## Protein levels in decellularized matrix from human iPSC-derived cardiac fibroblasts under control, pro-fibrotic and anti-fibrotic culture

Human iPSC-derived cardiac fibroblasts were grown to confluence for 7 days in one of three conditions: medium with bFGF (control), medium without bFGF at higher seeding density (pro-fibrotic), or bFGF plus A83-01 at lower density (anti-fibrotic). bFGF holds cardiac fibroblasts in a quiescent state, and its withdrawal favours TGF-β-driven activation into contractile, matrix-producing myofibroblasts. A83-01 blocks the TGF-β type I receptor kinase ALK5 and related receptors. The cell layers were then stripped with a brief Triton X-100 and ammonium hydroxide treatment, DNase and an acetic acid wash, and the remaining matrix was scraped off for analysis.

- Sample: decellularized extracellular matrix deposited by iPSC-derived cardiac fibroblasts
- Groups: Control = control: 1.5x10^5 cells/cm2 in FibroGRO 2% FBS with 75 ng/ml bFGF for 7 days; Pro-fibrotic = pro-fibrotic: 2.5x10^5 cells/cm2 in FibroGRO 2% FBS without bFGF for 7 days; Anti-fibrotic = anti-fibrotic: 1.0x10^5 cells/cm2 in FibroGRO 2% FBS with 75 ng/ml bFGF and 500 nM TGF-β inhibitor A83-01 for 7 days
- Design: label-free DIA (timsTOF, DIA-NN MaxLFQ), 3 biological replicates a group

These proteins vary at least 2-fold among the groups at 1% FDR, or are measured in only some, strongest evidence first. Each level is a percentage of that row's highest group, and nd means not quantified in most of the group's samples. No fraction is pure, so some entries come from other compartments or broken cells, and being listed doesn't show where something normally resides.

ELN: Control = 3, Pro-fibrotic = 100, Anti-fibrotic = <1; TINAGL1: Control = <1, Pro-fibrotic = 100, Anti-fibrotic = 7; CNN1: Control = 2, Pro-fibrotic = 100, Anti-fibrotic = 1; PALLD: Control = 11, Pro-fibrotic = 100, Anti-fibrotic = 4; ADAMTS15: Control = 5, Pro-fibrotic = 4, Anti-fibrotic = 100; ACTN1: Control = 11, Pro-fibrotic = 100, Anti-fibrotic = 6; ACTG2/ACTA1: Control = 6, Pro-fibrotic = 100, Anti-fibrotic = 6; FILIP1L: Control = 9, Pro-fibrotic = 100, Anti-fibrotic = 6; RFLNB: Control = 24, Pro-fibrotic = 100, Anti-fibrotic = 7; TES: Control = 11, Pro-fibrotic = 100, Anti-fibrotic = 7; POSTN: Control = 7, Pro-fibrotic = 100, Anti-fibrotic = 14; LMCD1: Control = 7, Pro-fibrotic = 100, Anti-fibrotic = 5; PDLIM4: Control = 21, Pro-fibrotic = 100, Anti-fibrotic = 6; LUZP1: Control = 18, Pro-fibrotic = 100, Anti-fibrotic = 8; LMOD1: Control = 8, Pro-fibrotic = 100, Anti-fibrotic = 25; GDF5: Control = 8, Pro-fibrotic = 15, Anti-fibrotic = 100; SYNPO: Control = 6, Pro-fibrotic = 100, Anti-fibrotic = 3; SFRP1: Control = 12, Pro-fibrotic = 5, Anti-fibrotic = 100; IGFBP7: Control = 20, Pro-fibrotic = 100, Anti-fibrotic = 8; FHL2: Control = 13, Pro-fibrotic = 100, Anti-fibrotic = 9; MYL4: Control = 7, Pro-fibrotic = 100, Anti-fibrotic = 7.
DAPK3: Control = 12, Pro-fibrotic = 100, Anti-fibrotic = 9; PPME1: Control = 15, Pro-fibrotic = 100, Anti-fibrotic = 11; ITGA1: Control = 8, Pro-fibrotic = 100, Anti-fibrotic = 10; SLC7A5: Control = 43, Pro-fibrotic = 100, Anti-fibrotic = 8; CLDN11: Control = 29, Pro-fibrotic = 4, Anti-fibrotic = 100; PDLIM3: Control = 16, Pro-fibrotic = 100, Anti-fibrotic = 3; ACTN4: Control = 19, Pro-fibrotic = 100, Anti-fibrotic = 10; SYNPO2: Control = 9, Pro-fibrotic = 100, Anti-fibrotic = 15; TNS1: Control = 16, Pro-fibrotic = 100, Anti-fibrotic = 13; MATN2: Control = 6, Pro-fibrotic = 16, Anti-fibrotic = 100; PAWR: Control = 39, Pro-fibrotic = 100, Anti-fibrotic = 10; FLNB: Control = 20, Pro-fibrotic = 100, Anti-fibrotic = 12; LAMA4: Control = 12, Pro-fibrotic = 13, Anti-fibrotic = 100; SMTN: Control = 7, Pro-fibrotic = 100, Anti-fibrotic = 6; FBLN5: Control = 11, Pro-fibrotic = 100, Anti-fibrotic = 5; IGFBP5: Control = 13, Pro-fibrotic = 12, Anti-fibrotic = 100; FLNA: Control = 22, Pro-fibrotic = 100, Anti-fibrotic = 15; GNA14: Control = 29, Pro-fibrotic = 100, Anti-fibrotic = 7; PDLIM7: Control = 25, Pro-fibrotic = 100, Anti-fibrotic = 15; PDLIM1: Control = 17, Pro-fibrotic = 100, Anti-fibrotic = 8; TFPI: Control = 14, Pro-fibrotic = 17, Anti-fibrotic = 100.
CRYAB: Control = 5, Pro-fibrotic = 100, Anti-fibrotic = 24; TGFB1I1: Control = 22, Pro-fibrotic = 100, Anti-fibrotic = 16; SERPINB7: Control = 21, Pro-fibrotic = 100, Anti-fibrotic = 9; ACTBL2: Control = 18, Pro-fibrotic = 100, Anti-fibrotic = 17; CALD1: Control = 35, Pro-fibrotic = 100, Anti-fibrotic = 14; SLC1A4: Control = 21, Pro-fibrotic = 100, Anti-fibrotic = 10; ZSCAN9: Control = 19, Pro-fibrotic = 100, Anti-fibrotic = 13; SNED1: Control = 29, Pro-fibrotic = 15, Anti-fibrotic = 100; PDLIM5: Control = 25, Pro-fibrotic = 100, Anti-fibrotic = 15; ACTA1: Control = 9, Pro-fibrotic = 100, Anti-fibrotic = 12; HMGA1: Control = 67, Pro-fibrotic = 8, Anti-fibrotic = 100; POTEKP: Control = 15, Pro-fibrotic = 100, Anti-fibrotic = 14; TGFBR2: Control = 41, Pro-fibrotic = 11, Anti-fibrotic = 100; CSRP2: Control = 25, Pro-fibrotic = 100, Anti-fibrotic = 16; IGFBP4: Control = 26, Pro-fibrotic = 10, Anti-fibrotic = 100; RNASE7: Control = 10, Pro-fibrotic = 100, Anti-fibrotic = 15; THBS2: Control = 16, Pro-fibrotic = 100, Anti-fibrotic = 15; ADM2: Control = 26, Pro-fibrotic = 100, Anti-fibrotic = 13; IGFBP3: Control = 9, Pro-fibrotic = 100, Anti-fibrotic = 19; COL4A6: Control = 10, Pro-fibrotic = nd, Anti-fibrotic = 100; TMEM35A: Control = 56, Pro-fibrotic = 13, Anti-fibrotic = 100.
FBLIM1: Control = 16, Pro-fibrotic = 100, Anti-fibrotic = 13; FHL3: Control = 15, Pro-fibrotic = 100, Anti-fibrotic = 15; FLNC: Control = 20, Pro-fibrotic = 100, Anti-fibrotic = 17; SPARC: Control = 14, Pro-fibrotic = 100, Anti-fibrotic = 23; FUT8: Control = 100, Pro-fibrotic = 19, Anti-fibrotic = 85; SPECC1: Control = 18, Pro-fibrotic = 100, Anti-fibrotic = 16; LIMS2: Control = 11, Pro-fibrotic = 100, Anti-fibrotic = 15; CDH2: Control = 32, Pro-fibrotic = 100, Anti-fibrotic = 14; MFAP5: Control = 11, Pro-fibrotic = 100, Anti-fibrotic = 14; PPP1R13L: Control = 52, Pro-fibrotic = 100, Anti-fibrotic = 12; DBN1: Control = 36, Pro-fibrotic = 100, Anti-fibrotic = 21; SLC39A14: Control = 44, Pro-fibrotic = 100, Anti-fibrotic = 14; SLC3A2: Control = 49, Pro-fibrotic = 100, Anti-fibrotic = 19; PEAK1: Control = 25, Pro-fibrotic = 100, Anti-fibrotic = 19; TMOD3: Control = 33, Pro-fibrotic = 100, Anti-fibrotic = 18; ENPP2: Control = 13, Pro-fibrotic = 29, Anti-fibrotic = 100; MMP1: Control = 100, Pro-fibrotic = 12, Anti-fibrotic = 72; AMIGO2: Control = 14, Pro-fibrotic = 100, Anti-fibrotic = nd; DNMT3A: Control = 14, Pro-fibrotic = 100, Anti-fibrotic = 55; IGDCC4: Control = 18, Pro-fibrotic = 100, Anti-fibrotic = 13; SSH1: Control = 31, Pro-fibrotic = 100, Anti-fibrotic = 19.
ISG15: Control = 13, Pro-fibrotic = 100, Anti-fibrotic = 12; FJX1: Control = 21, Pro-fibrotic = 13, Anti-fibrotic = 100; MYO1B: Control = 28, Pro-fibrotic = 100, Anti-fibrotic = 23; CFI: Control = 19, Pro-fibrotic = 48, Anti-fibrotic = 100; SYNE1: Control = 26, Pro-fibrotic = 100, Anti-fibrotic = 22; ARSJ: Control = 16, Pro-fibrotic = 82, Anti-fibrotic = 100; ADAMTSL1: Control = 31, Pro-fibrotic = 16, Anti-fibrotic = 100; MYL9: Control = 24, Pro-fibrotic = 100, Anti-fibrotic = 32; PLOD2: Control = 68, Pro-fibrotic = 100, Anti-fibrotic = 15; INHBA: Control = 24, Pro-fibrotic = 100, Anti-fibrotic = 25; SORBS2: Control = 18, Pro-fibrotic = 100, Anti-fibrotic = 17; MME: Control = 39, Pro-fibrotic = 15, Anti-fibrotic = 100; ALDH1B1: Control = 40, Pro-fibrotic = 100, Anti-fibrotic = 14; ACOX3: Control = 26, Pro-fibrotic = 100, Anti-fibrotic = 23; LAMB1: Control = 20, Pro-fibrotic = 23, Anti-fibrotic = 100; FDFT1: Control = 78, Pro-fibrotic = 21, Anti-fibrotic = 100; FGF5: Control = 30, Pro-fibrotic = 18, Anti-fibrotic = 100; SYNM: Control = 16, Pro-fibrotic = 100, Anti-fibrotic = 29; CDCP1: Control = 91, Pro-fibrotic = 17, Anti-fibrotic = 100; SCN5A: Control = 26, Pro-fibrotic = 100, Anti-fibrotic = 18; LAMC1: Control = 22, Pro-fibrotic = 21, Anti-fibrotic = 100.
COL4A1: Control = 19, Pro-fibrotic = 100, Anti-fibrotic = 17; TPM1: Control = 92, Pro-fibrotic = 100, Anti-fibrotic = 16; VCL: Control = 18, Pro-fibrotic = 100, Anti-fibrotic = 31; DPYSL3: Control = 45, Pro-fibrotic = 100, Anti-fibrotic = 21; FBLN7: Control = 16, Pro-fibrotic = 30, Anti-fibrotic = 100; VRK3: Control = 38, Pro-fibrotic = 15, Anti-fibrotic = 100; ACTB/ACTG1: Control = 26, Pro-fibrotic = 100, Anti-fibrotic = 24; FGF2: Control = 40, Pro-fibrotic = 18, Anti-fibrotic = 100; MAP7D3: Control = 23, Pro-fibrotic = 33, Anti-fibrotic = 100; MYH10: Control = 22, Pro-fibrotic = 100, Anti-fibrotic = 32; AHNAK2: Control = 54, Pro-fibrotic = 20, Anti-fibrotic = 100; SERPINH1: Control = 33, Pro-fibrotic = 100, Anti-fibrotic = 21; ENAH: Control = 28, Pro-fibrotic = 100, Anti-fibrotic = 19; FHL1: Control = 23, Pro-fibrotic = 100, Anti-fibrotic = 40; TMA7: Control = 61, Pro-fibrotic = 17, Anti-fibrotic = 100; STAT1: Control = 31, Pro-fibrotic = 100, Anti-fibrotic = 21; THSD4: Control = 36, Pro-fibrotic = 23, Anti-fibrotic = 100; SDCBP: Control = 58, Pro-fibrotic = 25, Anti-fibrotic = 100; MFGE8: Control = 22, Pro-fibrotic = 100, Anti-fibrotic = 73; BDNF: Control = 23, Pro-fibrotic = 28, Anti-fibrotic = 100; PRRX1/PRRX2: Control = 100, Pro-fibrotic = 21, Anti-fibrotic = 96.
APOE: Control = 23, Pro-fibrotic = 57, Anti-fibrotic = 100; MYO1C: Control = 27, Pro-fibrotic = 100, Anti-fibrotic = 33; CNN3: Control = 38, Pro-fibrotic = 100, Anti-fibrotic = 20; NEXN: Control = 31, Pro-fibrotic = 100, Anti-fibrotic = 24; NR2F2: Control = 97, Pro-fibrotic = 22, Anti-fibrotic = 100; OGN: Control = 21, Pro-fibrotic = 39, Anti-fibrotic = 100; ITGAV: Control = 31, Pro-fibrotic = 100, Anti-fibrotic = 21; FRMD6: Control = 37, Pro-fibrotic = 100, Anti-fibrotic = 19; TRPC4: Control = 19, Pro-fibrotic = 100, Anti-fibrotic = 30; NID1: Control = 20, Pro-fibrotic = 27, Anti-fibrotic = 100; HMGB2: Control = 100, Pro-fibrotic = 22, Anti-fibrotic = 73; PLPP3: Control = 20, Pro-fibrotic = nd, Anti-fibrotic = 100; ATP5MJ: Control = 100, Pro-fibrotic = 20, Anti-fibrotic = 66; MICALL2: Control = 24, Pro-fibrotic = 100, Anti-fibrotic = 25; HGF: Control = 22, Pro-fibrotic = 37, Anti-fibrotic = 100; FAP: Control = 59, Pro-fibrotic = 100, Anti-fibrotic = 19; CILP2: Control = 20, Pro-fibrotic = 26, Anti-fibrotic = 100; LAMB2: Control = 25, Pro-fibrotic = 33, Anti-fibrotic = 100; MYH9: Control = 28, Pro-fibrotic = 100, Anti-fibrotic = 30; GNG2: Control = 59, Pro-fibrotic = 25, Anti-fibrotic = 100; CDK6: Control = 20, Pro-fibrotic = 100, Anti-fibrotic = nd.
ALDH1L2: Control = 66, Pro-fibrotic = 100, Anti-fibrotic = 24; CDH13: Control = 24, Pro-fibrotic = 27, Anti-fibrotic = 100; LAMA3: Control = 25, Pro-fibrotic = nd, Anti-fibrotic = 100; LASP1: Control = 36, Pro-fibrotic = 100, Anti-fibrotic = 26; F11: Control = 23, Pro-fibrotic = 75, Anti-fibrotic = 100; PHLDB2: Control = 27, Pro-fibrotic = 100, Anti-fibrotic = 26; CAPZB: Control = 38, Pro-fibrotic = 100, Anti-fibrotic = 26; NELFE: Control = 100, Pro-fibrotic = 23, Anti-fibrotic = 55; SRPX: Control = 31, Pro-fibrotic = 25, Anti-fibrotic = 100; HTRA1: Control = 22, Pro-fibrotic = 26, Anti-fibrotic = 100; TIMP3: Control = 29, Pro-fibrotic = 22, Anti-fibrotic = 100; CTTNBP2NL: Control = 37, Pro-fibrotic = 100, Anti-fibrotic = 26; AZGP1: Control = 22, Pro-fibrotic = 100, Anti-fibrotic = 48; BLMH: Control = 22, Pro-fibrotic = 100, Anti-fibrotic = 48; PAG1: Control = 40, Pro-fibrotic = 26, Anti-fibrotic = 100; NID2: Control = 25, Pro-fibrotic = 79, Anti-fibrotic = 100; SLMAP: Control = 33, Pro-fibrotic = 100, Anti-fibrotic = 25; MICAL2: Control = 46, Pro-fibrotic = 100, Anti-fibrotic = 24; HSPB1: Control = 26, Pro-fibrotic = 100, Anti-fibrotic = 25; VASP: Control = 47, Pro-fibrotic = 100, Anti-fibrotic = 29; ASNS: Control = 94, Pro-fibrotic = 100, Anti-fibrotic = 29.
EDIL3: Control = 24, Pro-fibrotic = 100, Anti-fibrotic = 80; CAPZA2: Control = 45, Pro-fibrotic = 100, Anti-fibrotic = 32; ITGA11: Control = 35, Pro-fibrotic = 100, Anti-fibrotic = 26; LTBP2: Control = 100, Pro-fibrotic = 96, Anti-fibrotic = 28; UVSSA: Control = 23, Pro-fibrotic = 35, Anti-fibrotic = 100; MYL6: Control = 30, Pro-fibrotic = 100, Anti-fibrotic = 41; SRPX2: Control = 30, Pro-fibrotic = 100, Anti-fibrotic = 25; COL4A2: Control = 33, Pro-fibrotic = 100, Anti-fibrotic = 25; CTPS1: Control = 51, Pro-fibrotic = 100, Anti-fibrotic = 27; ZNF185: Control = 36, Pro-fibrotic = 100, Anti-fibrotic = 26; APC2: Control = 28, Pro-fibrotic = 100, Anti-fibrotic = 43; AFAP1: Control = 40, Pro-fibrotic = 100, Anti-fibrotic = 30; DAAM2: Control = 27, Pro-fibrotic = 100, Anti-fibrotic = 84; DECR2: Control = 29, Pro-fibrotic = 45, Anti-fibrotic = 100; HPF1: Control = 98, Pro-fibrotic = 30, Anti-fibrotic = 100; SLC7A1: Control = 65, Pro-fibrotic = 100, Anti-fibrotic = 27; BAG2: Control = 50, Pro-fibrotic = 100, Anti-fibrotic = 31; QSOX1: Control = 28, Pro-fibrotic = 32, Anti-fibrotic = 100; CHST7: Control = 29, Pro-fibrotic = 47, Anti-fibrotic = 100; CEP170: Control = 100, Pro-fibrotic = 29, Anti-fibrotic = 50; CALHM5: Control = 29, Pro-fibrotic = 100, Anti-fibrotic = 46.
LOXL2: Control = 33, Pro-fibrotic = 100, Anti-fibrotic = 47; MARK3: Control = 29, Pro-fibrotic = 41, Anti-fibrotic = 100; MRAS: Control = 31, Pro-fibrotic = 100, Anti-fibrotic = 37; THAP11: Control = 44, Pro-fibrotic = 30, Anti-fibrotic = 100; C3: Control = 29, Pro-fibrotic = 55, Anti-fibrotic = 100; HMGB1: Control = 100, Pro-fibrotic = 30, Anti-fibrotic = 48; NES: Control = 60, Pro-fibrotic = 30, Anti-fibrotic = 100; ITGA5: Control = 32, Pro-fibrotic = 100, Anti-fibrotic = 35; NOB1: Control = 44, Pro-fibrotic = 32, Anti-fibrotic = 100; GJA1: Control = 67, Pro-fibrotic = 100, Anti-fibrotic = 32; COL1A2: Control = 31, Pro-fibrotic = 100, Anti-fibrotic = 74; CTSV: Control = 31, Pro-fibrotic = 100, Anti-fibrotic = 31; RIN1: Control = 51, Pro-fibrotic = 32, Anti-fibrotic = 100; PLS3: Control = 53, Pro-fibrotic = 100, Anti-fibrotic = 35; BST1: Control = 33, Pro-fibrotic = 100, Anti-fibrotic = 32; SPECC1L: Control = 48, Pro-fibrotic = 100, Anti-fibrotic = 35; CKB: Control = 33, Pro-fibrotic = 96, Anti-fibrotic = 100; NEK7: Control = 32, Pro-fibrotic = 100, Anti-fibrotic = 38; FN1: Control = 34, Pro-fibrotic = 100, Anti-fibrotic = 37; PYCR1: Control = 73, Pro-fibrotic = 100, Anti-fibrotic = 34; LIMA1: Control = 34, Pro-fibrotic = 100, Anti-fibrotic = 36.
CTNNB1: Control = 48, Pro-fibrotic = 100, Anti-fibrotic = 36; AKAP12: Control = 100, Pro-fibrotic = 36, Anti-fibrotic = 81; FBLN1: Control = 58, Pro-fibrotic = 100, Anti-fibrotic = 36; PRPS2/PRPS1: Control = 40, Pro-fibrotic = 100, Anti-fibrotic = 36; ARHGAP1: Control = 36, Pro-fibrotic = 100, Anti-fibrotic = 62; P3H1: Control = 38, Pro-fibrotic = 100, Anti-fibrotic = 42; SH3BP1: Control = 100, Pro-fibrotic = 36, Anti-fibrotic = 79; MPG: Control = 70, Pro-fibrotic = 37, Anti-fibrotic = 100; MTHFD1L: Control = 100, Pro-fibrotic = 97, Anti-fibrotic = 38; DNAJB4: Control = 43, Pro-fibrotic = 100, Anti-fibrotic = 38; DSTN: Control = 40, Pro-fibrotic = 100, Anti-fibrotic = 49; FNDC3B: Control = 85, Pro-fibrotic = 100, Anti-fibrotic = 40; FTH1: Control = 38, Pro-fibrotic = 100, Anti-fibrotic = 48; RAB23: Control = 39, Pro-fibrotic = 100, Anti-fibrotic = 44; SIPA1L3: Control = 95, Pro-fibrotic = 100, Anti-fibrotic = 41; ATP2B4: Control = 40, Pro-fibrotic = 100, Anti-fibrotic = 84; CACYBP: Control = 92, Pro-fibrotic = 40, Anti-fibrotic = 100; CAPZA1: Control = 47, Pro-fibrotic = 100, Anti-fibrotic = 41; YY2/YY1: Control = 100, Pro-fibrotic = 42, Anti-fibrotic = 93; BANF1: Control = 52, Pro-fibrotic = 44, Anti-fibrotic = 100.

Elastin, periostin and a set of myofibroblast contractile and adhesion proteins peak in the pro-fibrotic matrix, including calponin-1, smooth muscle gamma-actin, leiomodin-1, palladin, alpha-actinin-1 and tensin-1. ADAMTS15, SFRP1, GDF5, matrilin-2, claudin-11 and TGF-beta receptor type-2 are instead highest in the anti-fibrotic condition. Thousands of intracellular proteins were quantified, so these preparations retain substantial cell remnants and many of the varying proteins are cytoskeletal rather than secreted matrix; the conditions also differ in seeding density as well as in growth factor and inhibitor. The three replicates per condition are repeat cultures derived from a single iPSC line, not from separate donors.